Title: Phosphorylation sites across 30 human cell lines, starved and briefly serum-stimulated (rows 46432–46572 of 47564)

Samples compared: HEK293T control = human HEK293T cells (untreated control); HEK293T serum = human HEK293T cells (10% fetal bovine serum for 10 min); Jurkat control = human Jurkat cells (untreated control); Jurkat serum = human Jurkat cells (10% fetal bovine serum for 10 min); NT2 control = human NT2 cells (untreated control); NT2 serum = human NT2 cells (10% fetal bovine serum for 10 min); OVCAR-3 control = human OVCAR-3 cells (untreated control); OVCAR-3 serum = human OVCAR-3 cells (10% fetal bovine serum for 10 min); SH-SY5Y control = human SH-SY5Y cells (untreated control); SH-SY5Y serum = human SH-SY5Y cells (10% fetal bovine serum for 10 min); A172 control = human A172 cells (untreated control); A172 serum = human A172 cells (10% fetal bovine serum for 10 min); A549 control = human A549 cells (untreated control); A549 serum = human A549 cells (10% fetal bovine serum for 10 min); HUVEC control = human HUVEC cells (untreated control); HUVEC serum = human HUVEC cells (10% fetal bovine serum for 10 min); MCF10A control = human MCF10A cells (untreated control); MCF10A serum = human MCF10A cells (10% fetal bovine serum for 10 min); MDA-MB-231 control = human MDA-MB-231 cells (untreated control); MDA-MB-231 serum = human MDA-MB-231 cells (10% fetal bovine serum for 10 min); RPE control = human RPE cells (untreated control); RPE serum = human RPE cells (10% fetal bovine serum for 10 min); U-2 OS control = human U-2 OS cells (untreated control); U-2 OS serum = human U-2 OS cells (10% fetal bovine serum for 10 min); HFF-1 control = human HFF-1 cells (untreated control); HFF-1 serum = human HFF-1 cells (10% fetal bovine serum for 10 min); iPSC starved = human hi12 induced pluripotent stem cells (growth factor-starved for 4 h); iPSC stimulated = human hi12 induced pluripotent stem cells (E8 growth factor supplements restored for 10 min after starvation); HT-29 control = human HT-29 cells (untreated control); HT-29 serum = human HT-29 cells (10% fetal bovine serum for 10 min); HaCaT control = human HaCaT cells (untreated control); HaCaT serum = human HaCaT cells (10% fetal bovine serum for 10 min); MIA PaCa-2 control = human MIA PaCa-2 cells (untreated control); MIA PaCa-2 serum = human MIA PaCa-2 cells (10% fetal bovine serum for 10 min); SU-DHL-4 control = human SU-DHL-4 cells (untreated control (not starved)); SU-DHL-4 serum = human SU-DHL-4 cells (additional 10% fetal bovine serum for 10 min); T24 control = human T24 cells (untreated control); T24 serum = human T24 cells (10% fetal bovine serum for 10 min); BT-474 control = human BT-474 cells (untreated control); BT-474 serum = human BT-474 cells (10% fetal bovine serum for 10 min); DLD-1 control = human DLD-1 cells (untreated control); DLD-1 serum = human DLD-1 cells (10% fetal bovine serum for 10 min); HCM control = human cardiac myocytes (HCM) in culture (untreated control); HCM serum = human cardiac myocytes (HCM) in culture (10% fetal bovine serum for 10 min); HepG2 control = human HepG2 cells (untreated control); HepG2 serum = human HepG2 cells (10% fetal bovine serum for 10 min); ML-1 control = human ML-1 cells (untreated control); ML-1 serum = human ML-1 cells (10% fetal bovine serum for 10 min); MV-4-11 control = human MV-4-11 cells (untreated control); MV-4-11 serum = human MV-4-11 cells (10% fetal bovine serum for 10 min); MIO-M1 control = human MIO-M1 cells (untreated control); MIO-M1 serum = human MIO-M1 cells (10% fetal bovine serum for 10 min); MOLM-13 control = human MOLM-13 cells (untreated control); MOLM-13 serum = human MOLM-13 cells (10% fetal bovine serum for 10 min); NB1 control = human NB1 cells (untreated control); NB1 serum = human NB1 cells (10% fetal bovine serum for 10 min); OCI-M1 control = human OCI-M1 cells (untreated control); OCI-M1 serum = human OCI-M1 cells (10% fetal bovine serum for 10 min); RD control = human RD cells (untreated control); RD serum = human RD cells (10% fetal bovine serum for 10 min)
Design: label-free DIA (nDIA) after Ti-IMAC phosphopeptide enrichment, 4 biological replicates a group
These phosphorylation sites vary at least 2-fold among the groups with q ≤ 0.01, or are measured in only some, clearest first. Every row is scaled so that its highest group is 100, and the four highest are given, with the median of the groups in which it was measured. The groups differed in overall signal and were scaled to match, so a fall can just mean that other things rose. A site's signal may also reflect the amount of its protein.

HLF T58 [Q16534]	BT-474 serum (100), BT-474 control (17)
AMPH S252 [P49418]	MIO-M1 serum (100), MIO-M1 control (79), NT2 control (22), NT2 serum (16)
GOT2 S416 [P00505]	HepG2 control (100), SU-DHL-4 control (37), HepG2 serum (31), SU-DHL-4 serum (19)
BRCA1 Y1509 [P38398]	HEK293T control (100), HEK293T serum (19)
POLA1 S209 [P09884]	SH-SY5Y control (100), MIA PaCa-2 control (93), SH-SY5Y serum (89), U-2 OS control (79), median of 16 (62)
EFNB1 Y313 [P98172]	HT-29 serum (100), HT-29 control (91), HaCaT control (48), MCF10A control (36), median of 6 (36)
HK1 S415 [P19367]	HCM control (100), HCM serum (90), BT-474 serum (38), BT-474 control (24)
BCL11A T716 [Q9H165]	HEK293T control (100), HEK293T serum (17)
FAM219B S141 [Q5XKK7]	NT2 control (100), NT2 serum (61), ML-1 control (44), HEK293T serum (40), median of 8 (30)
GTF3A S347 [Q92664]	Jurkat serum (100), Jurkat control (74), MOLM-13 serum (60), MOLM-13 control (21)
SORBS2 S150 [O94875]	HUVEC control (100), ML-1 serum (92), ML-1 control (50), HUVEC serum (27)
LPAR1 S362 [Q92633]	HFF-1 serum (100), HFF-1 control (29)
DTL T702 [Q9NZJ0]	U-2 OS control (100), U-2 OS serum (20)
ANXA2 Y188 [P07355]	MCF10A serum (100), HUVEC serum (97), MCF10A control (95), HUVEC control (66), median of 10 (59)
DIAPH1 S1051 [O60610]	U-2 OS serum (100), U-2 OS control (50), SU-DHL-4 control (47), SU-DHL-4 serum (16)
SOCS7 T307 [O14512]	BT-474 control (100), BT-474 serum (21)
KIF26B S1350 [Q2KJY2]	NB1 control (100), NB1 serum (81), SH-SY5Y serum (51), SH-SY5Y control (18)
PCDH17 T856 [O14917]	RD serum (100), RD control (17)
ZNF813 S18 [Q6ZN06]	OCI-M1 serum (100), OCI-M1 control (84), SU-DHL-4 serum (34), SU-DHL-4 control (24)
TMEM161A S69 [Q9NX61]	Jurkat serum (100), Jurkat control (69), OVCAR-3 control (31), OVCAR-3 serum (17)
EPN2 T272 [O95208]	iPSC stimulated (100), iPSC starved (19)
MYO18B S2309 [Q8IUG5]	RD control (100), RD serum (94), OCI-M1 serum (91), OCI-M1 control (85), median of 6 (85)
SLITRK4 T742 [Q8IW52]	MOLM-13 serum (100), MOLM-13 control (19)
AMOTL1 S889 [Q8IY63]	OCI-M1 control (100), iPSC starved (62), iPSC stimulated (51), OCI-M1 serum (19)
PLEKHA7 Y984 [Q6IQ23]	NB1 serum (100), NB1 control (71), iPSC stimulated (31), iPSC starved (19)
PEAK1 S507 [Q9H792]	HUVEC control (100), HUVEC serum (83), NB1 serum (41), NB1 control (38)
PCDH19 S830 [Q8TAB3]	OVCAR-3 control (100), OVCAR-3 serum (63), NT2 control (20), NT2 serum (16)
KMT2A S684 [Q03164]	T24 serum (100), T24 control (56), OVCAR-3 control (33), OVCAR-3 serum (25)
GTF3C1 S1173 [Q12789]	NT2 control (100), NT2 serum (71), HEK293T control (66), Jurkat control (36), median of 6 (36)
TRIP11 S1374 [Q15643]	MOLM-13 serum (100), MOLM-13 control (69), MCF10A control (49), DLD-1 control (36), median of 6 (36)
PACS2 S390 [Q86VP3]	HUVEC serum (100), A172 serum (75), HUVEC control (35), RPE control (17), median of 6 (17)
LMNB1 S176 [P20700]	HepG2 control (100), MOLM-13 serum (67), HepG2 serum (62), MOLM-13 control (56), median of 12 (45)
SCARF2 S498 and/or S501 [Q96GP6]	MIO-M1 serum (100), ML-1 control (61), ML-1 serum (38), MIO-M1 control (27)
ULK2 S516 [Q8IYT8]	MIA PaCa-2 serum (100), MIA PaCa-2 control (88), RPE serum (21), RPE control (16)
TBX1 S32 [O43435]	RD serum (100), RD control (97), NB1 control (87), HUVEC serum (72), median of 8 (70)
LY75 T1246 [O60449]	MIO-M1 control (100), MOLM-13 serum (69), MOLM-13 control (52), MIO-M1 serum (16)
PNN S443 [Q9H307]	OCI-M1 control (100), OCI-M1 serum (17)
SGO1 S459 and/or S461 [Q5FBB7]	NT2 control (100), T24 serum (67), NT2 serum (56), T24 control (50), median of 8 (41)
MSLN S200 [Q13421]	HepG2 control (100), HepG2 serum (74), MDA-MB-231 serum (21), MDA-MB-231 control (18)
CENPF Y3000 [P49454]	NT2 control (100), OCI-M1 control (97), SH-SY5Y serum (75), SH-SY5Y control (37), median of 8 (31)
INF2 S367 [Q27J81]	HCM control (100), HCM serum (92), SU-DHL-4 control (63), SU-DHL-4 serum (20)
TMEM40 S88 [Q8WWA1]	MCF10A serum (100), MCF10A control (17)
PSMD12 S164 [O00232]	MOLM-13 serum (100), MOLM-13 control (56), OCI-M1 serum (25), OCI-M1 control (24)
ATOSA S847 [Q32MH5]	A172 serum (100), A172 control (83), HCM serum (72), OVCAR-3 serum (41), median of 10 (25)
PRRC2C S187 [Q9Y520]	MDA-MB-231 control (100), MDA-MB-231 serum (25)
EIF2S1 S49 [P05198]	MDA-MB-231 control (100), MDA-MB-231 serum (16)
OXR1 S448 [Q8N573]	MOLM-13 serum (100), MOLM-13 control (96), MV-4-11 serum (28), MV-4-11 control (28)
RPS6KA4 S502 [O75676]	OCI-M1 serum (100), OCI-M1 control (93), MOLM-13 control (57), MOLM-13 serum (45), median of 6 (45)
NACAD T46 [O15069]	NB1 control (100), NB1 serum (22)
RCOR2 S79 [Q8IZ40]	iPSC stimulated (100), iPSC starved (60), SH-SY5Y serum (50), SH-SY5Y control (42), median of 6 (42)
MAST4 S1395 [O15021]	MCF10A control (100), RPE serum (38), MCF10A serum (33), RPE control (24)
ZNF449 S103 [Q6P9G9]	T24 serum (100), T24 control (21)
LPIN1 T592 [Q14693]	HFF-1 serum (100), HFF-1 control (21)
MKI67 S2769 [P46013]	SU-DHL-4 control (100), SU-DHL-4 serum (17)
KRT6A S41 [P02538]	MCF10A control (100), MCF10A serum (50), HaCaT control (36), HaCaT serum (23)
CRYBG2 S354 [Q8N1P7]	DLD-1 serum (100), DLD-1 control (31)
SRCIN1 S434 [Q9C0H9]	BT-474 control (100), BT-474 serum (28)
IQSEC2 S262 [Q5JU85]	iPSC stimulated (100), iPSC starved (72), U-2 OS serum (37), U-2 OS control (29)
BCORL1 T1741 [Q5H9F3]	DLD-1 control (100), DLD-1 serum (57), U-2 OS control (25), U-2 OS serum (21)
PSMA4 T215 [P25789]	SU-DHL-4 control (100), MOLM-13 serum (92), MOLM-13 control (77), OCI-M1 serum (63), median of 6 (63)
PRP4K T385 [Q13523]	SH-SY5Y control (100), HEK293T control (85), SH-SY5Y serum (33), HEK293T serum (21)
KAT6B S501 [Q8WYB5]	iPSC starved (100), Jurkat control (49), Jurkat serum (32), SU-DHL-4 control (24), median of 6 (24)
ABHD14B S34 [Q96IU4]	SU-DHL-4 control (100), SU-DHL-4 serum (91), MOLM-13 serum (27), MOLM-13 control (26)
MAP6 S519 [Q96JE9]	NB1 control (100), NB1 serum (96), A172 serum (40), A172 control (40)
COLGALT1 S383 [Q8NBJ5]	MV-4-11 serum (100), MV-4-11 control (97), DLD-1 control (38), DLD-1 serum (34)
PASK S783 [Q96RG2]	MOLM-13 control (100), Jurkat control (55), MV-4-11 control (50), Jurkat serum (41), median of 8 (36)
CINP S68 [Q9BW66]	OVCAR-3 control (100), OVCAR-3 serum (17)
COL4A6 S701 [Q14031]	MCF10A serum (100), MCF10A control (21)
DDX47 T11 [Q9H0S4]	HUVEC control (100), HUVEC serum (20)
MAP7D2 S703 [Q96T17]	NB1 control (100), NT2 control (99), NB1 serum (46), NT2 serum (20)
BSN S1510 [Q9UPA5]	NB1 control (100), NB1 serum (22)
NAT1 T289 [P18440]	SU-DHL-4 control (100), SU-DHL-4 serum (80), MOLM-13 control (23), MOLM-13 serum (21)
VPS13B Y1016 [Q7Z7G8]	MIA PaCa-2 control (100), DLD-1 serum (64), DLD-1 control (35), MIA PaCa-2 serum (17)
ACIN1 S210 [Q9UKV3]	Jurkat control (100), SU-DHL-4 serum (73), OVCAR-3 serum (61), SU-DHL-4 control (29), median of 6 (29)
DZIP1L S3 [Q8IYY4]	NB1 serum (100), NB1 control (83), U-2 OS serum (65), U-2 OS control (19)
TRAK1 S465 [Q9UPV9]	HUVEC serum (100), NT2 serum (52), RPE serum (52), RPE control (35), median of 6 (35)
DIDO1 S1596 [Q9BTC0]	MV-4-11 control (100), MV-4-11 serum (100), SU-DHL-4 control (76), NT2 serum (65), median of 6 (65)
SHANK1 S1093 [Q9Y566]	NB1 control (100), NB1 serum (89), MDA-MB-231 serum (33), MDA-MB-231 control (26)
AFDN Y375 [P55196]	MCF10A serum (100), MIA PaCa-2 serum (27), MCF10A control (21), MIA PaCa-2 control (20)
MAP4K1 S407 [Q92918]	SU-DHL-4 control (100), MV-4-11 serum (63), MV-4-11 control (58), SU-DHL-4 serum (55), median of 6 (55)
ZNF84 S128 [P51523]	Jurkat control (100), Jurkat serum (88), MV-4-11 control (54), MV-4-11 serum (43)
NCOR1 S1246 [O75376]	MV-4-11 control (100), MV-4-11 serum (86), Jurkat control (50), Jurkat serum (28)
SAGE1 S64 [Q9NXZ1]	U-2 OS serum (100), U-2 OS control (31)
XRCC4 S303 [Q13426]	OVCAR-3 control (100), OVCAR-3 serum (20)
PEAK1 S652 [Q9H792]	ML-1 control (100), ML-1 serum (100), A549 control (54), RPE control (51), median of 8 (40)
DLG5 S1716 [Q8TDM6]	RPE control (100), RPE serum (18)
KIF20B S42 [Q96Q89]	OCI-M1 control (100), OCI-M1 serum (57), T24 serum (25), T24 control (20)
PHACTR1 S78 [Q9C0D0]	NT2 serum (100), SH-SY5Y serum (98), iPSC starved (98), HFF-1 serum (88), median of 8 (85)
MAP3K7 S430 [O43318]	BT-474 control (100), BT-474 serum (19)
TJP2 T445 [Q9UDY2]	HaCaT control (100), HaCaT serum (31)
CUL5 S525 [Q93034]	MCF10A control (100), DLD-1 serum (75), MCF10A serum (68), DLD-1 control (61), median of 8 (52)
ELP1 T1107 [O95163]	NB1 control (100), NB1 serum (18)
APBB2 T747 [Q92870]	ML-1 control (100), ML-1 serum (64), U-2 OS control (31), U-2 OS serum (27)
MAP7 S188 [Q14244]	DLD-1 control (100), DLD-1 serum (100), OVCAR-3 serum (77), OVCAR-3 control (76), median of 8 (40)
SAFB S876 [Q15424]	OVCAR-3 serum (100), U-2 OS control (74), U-2 OS serum (22), OVCAR-3 control (19)
IVNS1ABP T272 [Q9Y6Y0]	OVCAR-3 serum (100), OVCAR-3 control (31)
PSMD3 T393 [O43242]	OCI-M1 control (100), OCI-M1 serum (57), DLD-1 control (27), DLD-1 serum (19)
GNAI2 S111 [P04899]	SU-DHL-4 serum (100), SU-DHL-4 control (17)
BUB1B S537 [O60566]	iPSC starved (100), iPSC stimulated (85), DLD-1 serum (27), DLD-1 control (19)
CEP170 T458 [Q5SW79]	iPSC starved (100), iPSC stimulated (98), MDA-MB-231 serum (77), U-2 OS serum (19), median of 6 (19)
IFNAR2 S392 [P48551]	MV-4-11 control (100), HEK293T serum (32), MV-4-11 serum (31), HEK293T control (18)
ZNF777 S55 [Q9ULD5]	BT-474 control (100), BT-474 serum (40), RD control (31), RD serum (29)
WIPF3 S202 [A6NGB9]	iPSC stimulated (100), MIA PaCa-2 serum (99), NT2 serum (87), MIA PaCa-2 control (85), median of 10 (61)
PRKAR1B S73 [P31321]	HCM serum (100), HCM control (19)
ADD3 T409 [Q9UEY8]	SH-SY5Y serum (100), SH-SY5Y control (21)
PIAS1 S506 [O75925]	HFF-1 serum (100), HFF-1 control (65), SH-SY5Y serum (39), SH-SY5Y control (30)
ABLIM2 S294 [Q6H8Q1]	NB1 serum (100), NB1 control (95), BT-474 control (25), BT-474 serum (22)
ZEB2 S184 [O60315]	SH-SY5Y serum (100), SH-SY5Y control (24)
POU3F3 S393 [P20264]	U-2 OS serum (100), HEK293T serum (75), HEK293T control (42), U-2 OS control (21)
SYT1 T202 [P21579]	RPE control (100), RPE serum (41), MIA PaCa-2 serum (32), MIA PaCa-2 control (23)
CARMIL3 S1317 [Q8ND23]	NB1 serum (100), NB1 control (22)
ZNF512B T654 [Q96KM6]	HEK293T control (100), HEK293T serum (17)
ITSN1 S564 [Q15811]	HUVEC control (100), HUVEC serum (70), OVCAR-3 control (35), OVCAR-3 serum (30)
ATG2B S1576 [Q96BY7]	RPE control (100), ML-1 control (45), RPE serum (25), ML-1 serum (24)
ZEB2 S142 [O60315]	MV-4-11 control (100), MV-4-11 serum (97), MOLM-13 serum (93), MOLM-13 control (82), median of 6 (82)
LMO7 S249 [Q8WWI1]	A172 control (100), A172 serum (94), RPE control (78), HFF-1 control (76), median of 6 (76)
GPALPP1 S28 [Q8IXQ4]	SU-DHL-4 serum (100), SU-DHL-4 control (54), Jurkat serum (33), Jurkat control (21)
PCM1 S1322 [Q15154]	RD control (100), OVCAR-3 control (98), RD serum (56), OVCAR-3 serum (18)
PTK6 Y342 [Q13882]	HaCaT serum (100), HaCaT control (19)
ERBB2 Y1127 [P04626]	BT-474 control (100), BT-474 serum (36)
ZNF106 T357 [Q9H2Y7]	HCM control (100), RD serum (88), BT-474 serum (84), RD control (69), median of 8 (52)
ZNF483 S305 [Q8TF39]	iPSC stimulated (100), iPSC starved (100), NT2 control (48), NT2 serum (43)
KIF16B S1052 [Q96L93]	A549 serum (100), A549 control (59), A172 serum (29), A172 control (20)
MAMLD1 S412 [Q13495]	HFF-1 serum (100), HFF-1 control (79), MDA-MB-231 control (37), MDA-MB-231 serum (28)
ANKRD27 S261 [Q96NW4]	OCI-M1 control (100), OCI-M1 serum (96), SU-DHL-4 control (39), MOLM-13 serum (28), median of 6 (28)
NTSR1 S404 [P30989]	MOLM-13 serum (100), MIA PaCa-2 control (68), MIA PaCa-2 serum (35), MOLM-13 control (20)
CSTB S72 [P04080]	SU-DHL-4 control (100), SU-DHL-4 serum (19)
DDIT4 S18 [Q9NX09]	HaCaT serum (100), HaCaT control (22)
NIN S1805 [Q8N4C6]	T24 serum (100), T24 control (26)
NUCKS1 S58 [Q9H1E3]	OVCAR-3 control (100), OVCAR-3 serum (19)
CUL7 S361 [Q14999]	RD serum (100), iPSC stimulated (86), iPSC starved (72), HEK293T control (57), median of 6 (57)
FYB1 S184 [O15117]	HaCaT control (100), HaCaT serum (21)
PRRC2C S1962 [Q9Y520]	NB1 control (100), BT-474 serum (79), BT-474 control (59), NB1 serum (18)
BCL2L13 S92 [Q9BXK5]	MOLM-13 control (100), MOLM-13 serum (51), OCI-M1 control (30), OCI-M1 serum (19)
ARHGAP35 S1290 [Q9NRY4]	BT-474 serum (100), BT-474 control (82), OCI-M1 control (58), OCI-M1 serum (17)
FAM13A Y348 [O94988]	NB1 control (100), NB1 serum (68), iPSC stimulated (44), RD serum (40), median of 6 (40)
FAM83B S424 [Q5T0W9]	HaCaT control (100), HaCaT serum (75), HT-29 serum (70), OVCAR-3 control (39), median of 6 (39)
TPRN S350 [Q4KMQ1]	OVCAR-3 control (100), OVCAR-3 serum (99), iPSC stimulated (32), iPSC starved (21)
PTGDR2 S352 [Q9Y5Y4]	HepG2 serum (100), HepG2 control (49), OCI-M1 serum (32), OCI-M1 control (21)
MAP9 S257 [Q49MG5]	HEK293T serum (100), Jurkat serum (26), HEK293T control (24), Jurkat control (20)
ZKSCAN1 S168 [P17029]	SH-SY5Y serum (100), SH-SY5Y control (19)